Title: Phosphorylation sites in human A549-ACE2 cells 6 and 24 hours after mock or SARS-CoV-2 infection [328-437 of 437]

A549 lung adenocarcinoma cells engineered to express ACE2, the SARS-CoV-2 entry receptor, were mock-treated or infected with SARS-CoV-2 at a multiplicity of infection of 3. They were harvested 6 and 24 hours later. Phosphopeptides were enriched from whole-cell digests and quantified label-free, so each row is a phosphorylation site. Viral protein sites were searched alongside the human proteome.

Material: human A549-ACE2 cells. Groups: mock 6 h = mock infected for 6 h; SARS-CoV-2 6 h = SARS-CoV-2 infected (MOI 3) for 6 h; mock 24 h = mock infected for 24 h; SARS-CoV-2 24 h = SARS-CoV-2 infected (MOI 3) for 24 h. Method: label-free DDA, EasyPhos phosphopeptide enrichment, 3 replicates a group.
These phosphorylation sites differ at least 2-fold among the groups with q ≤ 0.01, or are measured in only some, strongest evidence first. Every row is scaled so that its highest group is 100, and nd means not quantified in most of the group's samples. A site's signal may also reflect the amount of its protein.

gene	site	accession	protein	mock 6 h	SARS-CoV-2 6 h	mock 24 h	SARS-CoV-2 24 h
NASP	S451	P49321	Nuclear autoantigenic sperm protein	76	100	44	86
AAK1	S618	Q2M2I8	AP2-associated protein kinase 1	68	100	46	46
POLA2	T127 and/or T130	Q14181	DNA polymerase alpha subunit B	100	69	67	45
PLEC	S4389	Q15149	Plectin	55	100	44	84
SHTN1	S506	A0MZ66	Shootin-1	41	56	56	100
TJP1	S617	Q07157	Tight junction protein 1	51	63	44	100
FAM169A	S379	Q9Y6X4	Soluble lamin-associated protein of 75 kDa	58	84	38	100
SLC1A5	S539	Q15758	Neutral amino acid transporter B(0)	84	80	40	100
HUWE1	S1368	Q7Z6Z7	E3 ubiquitin-protein ligase HUWE1	57	42	43	100
ATF2	T69 and/or T71	P15336	Cyclic AMP-dependent transcription factor ATF-2	42	75	77	100
TMX1	S270	Q9H3N1	Thioredoxin-related transmembrane protein 1	45	55	66	100
HDAC5	S661	Q9UQL6	Histone deacetylase 5	39	47	56	100
ARID1A	S1184	O14497	AT-rich interactive domain-containing protein 1A	44	63	89	100
ZNF768	S90 and/or S97	Q9H5H4	Zinc finger protein 768	58	71	100	44
SMARCA4	S610	P51532	SWI/SNF-related matrix-associated actin-dependent regulator of chromatin subfamily A member 4	43	100	68	93
TOP2A	S1374	P11388	DNA topoisomerase 2-alpha	44	48	81	100
MDC1	S292	Q14676	Mediator of DNA damage checkpoint protein 1	49	100	nd	73
BCLAF1	S177	Q9NYF8	Bcl-2-associated transcription factor 1	70	45	100	68
RAB11FIP2	S388	Q7L804	Rab11 family-interacting protein 2	42	43	73	100
TNS3	S776	Q68CZ2	Tensin-3	55	83	41	100
ASAP1	S843	Q9ULH1	Arf-GAP with SH3 domain, ANK repeat and PH domain-containing protein 1	42	46	nd	100
EXOSC7	S177	Q15024	Exosome complex component RRP42	40	46	64	100
TRIM16	S60	O95361	Tripartite motif-containing protein 16	57	64	42	100
FTSJ3	S688	Q8IY81	pre-rRNA 2'-O-ribose RNA methyltransferase FTSJ3	100	79	70	41
RALBP1	S34	Q15311	RalA-binding protein 1	47	50	46	100
SAFB	S384	Q15424	Scaffold attachment factor B1	45	49	57	100
CREBBP	S2063	Q92793	CREB-binding protein	100	73	98	43
MKI67	S1291	P46013	Proliferation marker protein Ki-67	100	70	78	40
MCM4	S120	P33991	DNA replication licensing factor MCM4	100	88	67	47
MLLT6	S382	P55198	Protein AF-17	54	40	100	84
NHSL1	S1388	Q5SYE7	NHS-like protein 1	45	62	89	100
RBM6	S1025	P78332	RNA-binding protein 6	100	71	76	44
AGFG1	S181	P52594	Arf-GAP domain and FG repeat-containing protein 1	100	92	87	48
CTTN	T401	Q14247	Src substrate cortactin	58	67	43	100
TBC1D10B	S687	Q4KMP7	TBC1 domain family member 10B	40	53	44	100
MTFR1	S119	Q15390	Mitochondrial fission regulator 1	42	50	100	78
RIF1	S2393	Q5UIP0	Telomere-associated protein RIF1	45	71	57	100
ESCO2	S75	Q56NI9	N-acetyltransferase ESCO2	100	81	88	49
C2CD5	S659	Q86YS7	C2 domain-containing protein 5	43	60	78	100
IRS4	S1252	O14654	Insulin receptor substrate 4	97	64	100	48
MATR3	S188	P43243	Matrin-3	42	51	44	100
ARHGEF12	S1288	Q9NZN5	Rho guanine nucleotide exchange factor 12	72	100	48	89
PGRMC1	S57	O00264	Membrane-associated progesterone receptor component 1	55	48	75	100
AFF4	S549	Q9UHB7	AF4/FMR2 family member 4	83	100	42	60
PRKRA	S18	O75569	Interferon-inducible double-stranded RNA-dependent protein kinase activator A	42	60	66	100
SF3B1	T248	O75533	Splicing factor 3B subunit 1	100	78	68	43
CTTN	S405	Q14247	Src substrate cortactin	56	66	44	100
LARP4	S643	Q71RC2	La-related protein 4	100	81	48	51
TCP1	S544	P17987	T-complex protein 1 subunit alpha	48	44	52	100
CDC20	S41	Q12834	Cell division cycle protein 20 homolog	100	72	60	46
SCAF1	S874	Q9H7N4	Splicing factor, arginine/serine-rich 19	98	86	100	47
OBI1	S592	Q5W0B1	ORC ubiquitin ligase 1	100	86	78	44
STK11IP	S389	Q8N1F8	Serine/threonine-protein kinase 11-interacting protein	100	90	91	45
NAA10	S182	P41227	N-alpha-acetyltransferase 10	90	100	55	45
SLTM	S553	Q9NWH9	SAFB-like transcription modulator	100	67	90	42
MAP1B	S1793 and/or S1797	P46821	Microtubule-associated protein 1B	48	67	52	100
SLTM	S543	Q9NWH9	SAFB-like transcription modulator	69	100	45	62
FOXC1	S320	Q12948	Forkhead box protein C1	85	64	100	44
TBC1D4	S597	O60343	TBC1 domain family member 4	46	56	69	100
RRP1B	S453	Q14684	Ribosomal RNA processing protein 1 homolog B	43	59	100	98
HECTD1	S1533	Q9ULT8	E3 ubiquitin-protein ligase HECTD1	46	50	47	100
RBBP6	S1221	Q7Z6E9	E3 ubiquitin-protein ligase RBBP6	80	79	100	44
MDC1	S1775	Q14676	Mediator of DNA damage checkpoint protein 1	47	54	78	100
MAP1B	S1016	P46821	Microtubule-associated protein 1B	46	50	67	100
RBM6	S360	P78332	RNA-binding protein 6	44	57	47	100
CIAPIN1	S305	Q6FI81	Anamorsin	53	43	100	90
LIN54	S310 and/or S314	Q6MZP7	Protein lin-54 homolog	100	76	66	44
NACA	T2022	E9PAV3	Nascent polypeptide-associated complex subunit alpha, muscle-specific form	100	94	74	44
TCOF1	T168	Q13428	Treacle protein	100	90	75	45
EIF5B	S113	O60841	Eukaryotic translation initiation factor 5B	62	77	45	100
NOLC1	T607	Q14978	Nucleolar and coiled-body phosphoprotein 1	100	97	75	50
NUP50	S221	Q9UKX7	Nuclear pore complex protein Nup50	47	49	51	100
FAM169A	S376	Q9Y6X4	Soluble lamin-associated protein of 75 kDa	64	93	47	100
PLS3	S293	P13797	Plastin-3	45	62	48	100
NOLC1	T610	Q14978	Nucleolar and coiled-body phosphoprotein 1	100	97	75	50
PLEKHF2	S226	Q9H8W4	Pleckstrin homology domain-containing family F member 2	82	98	47	100
SRSF6	S303	Q13247	Serine/arginine-rich splicing factor 6	100	99	59	47
PRKD1	S249	Q15139	Serine/threonine-protein kinase D1	50	53	48	100
PRKAA1	S496	Q13131	5'-AMP-activated protein kinase catalytic subunit alpha-1	47	80	48	100
DBN1	T331	Q16643	Drebrin	100	69	52	46
EGFR	S991 and/or S995	P00533	Epidermal growth factor receptor	nd	48	nd	100
SCAF11	S776	Q99590	Protein SCAF11	83	100	51	47
GATAD2B	S338	Q8WXI9	Transcriptional repressor p66-beta	48	50	72	100
SON	S1948	P18583	Protein SON	75	88	100	45
ZNF106	S861	Q9H2Y7	Zinc finger protein 106	100	91	52	47
ADNP	S98	Q9H2P0	Activity-dependent neuroprotector homeobox protein	91	100	76	47
GEMIN5	S757	Q8TEQ6	Gem-associated protein 5	nd	53	50	100
HAPSTR1	S167	Q14CZ0	HUWE1-associated protein modifying stress responses 1	100	70	63	49
RPS6	S236	P62753	Small ribosomal subunit protein eS6	99	100	50	67
NCOA5	S381	Q9HCD5	Nuclear receptor coactivator 5	92	97	100	49
EPS15	S814	P42566	Epidermal growth factor receptor substrate 15	46	59	56	100
WASHC2A/WASHC2C	T331	Q641Q2	WASH complex subunit 2A	52	59	49	100
CSPP1	S920	Q1MSJ5	Centrosome and spindle pole-associated protein 1	100	90	79	49
MID1	S92	O15344	E3 ubiquitin-protein ligase Midline-1	100	79	90	49
IWS1	S159	Q96ST2	Protein IWS1 homolog	57	47	100	64
AKAP13	S1602	Q12802	A-kinase anchor protein 13	64	48	100	76
BAIAP2L1	T257	Q9UHR4	BAR/IMD domain-containing adapter protein 2-like 1	52	72	49	100
TCOF1	S1410	Q13428	Treacle protein	57	100	49	79
LMNB1/LMNB2	S391	P20700	Lamin-B1	100	74	82	49
RGPD3/RANBP2/RGPD4/…	S1018	A6NKT7	RanBP2-like and GRIP domain-containing protein 3	100	83	76	48
PDCD4	S457	Q53EL6	Programmed cell death protein 4	100	49	79	50
HSPA4	S828	P34932	Heat shock 70 kDa protein 4	50	64	61	100
WIZ	S1134	O95785	Protein Wiz	84	68	100	48
SETD2	S1988 and/or S1992	Q9BYW2	Histone-lysine N-methyltransferase SETD2	87	68	100	49
MDC1	T1403	Q14676	Mediator of DNA damage checkpoint protein 1	100	82	85	49
CBY1	S20	Q9Y3M2	Protein chibby homolog 1	100	67	98	50
HUWE1	S2365	Q7Z6Z7	E3 ubiquitin-protein ligase HUWE1	84	100	88	49
PRRC2B	S613	Q5JSZ5	Protein PRRC2B	100	84	68	50
PRRC2C	S2694	Q9Y520	Protein PRRC2C	100	94	86	49
GPATCH4	T4	Q5T3I0	G patch domain-containing protein 4	100	75	75	50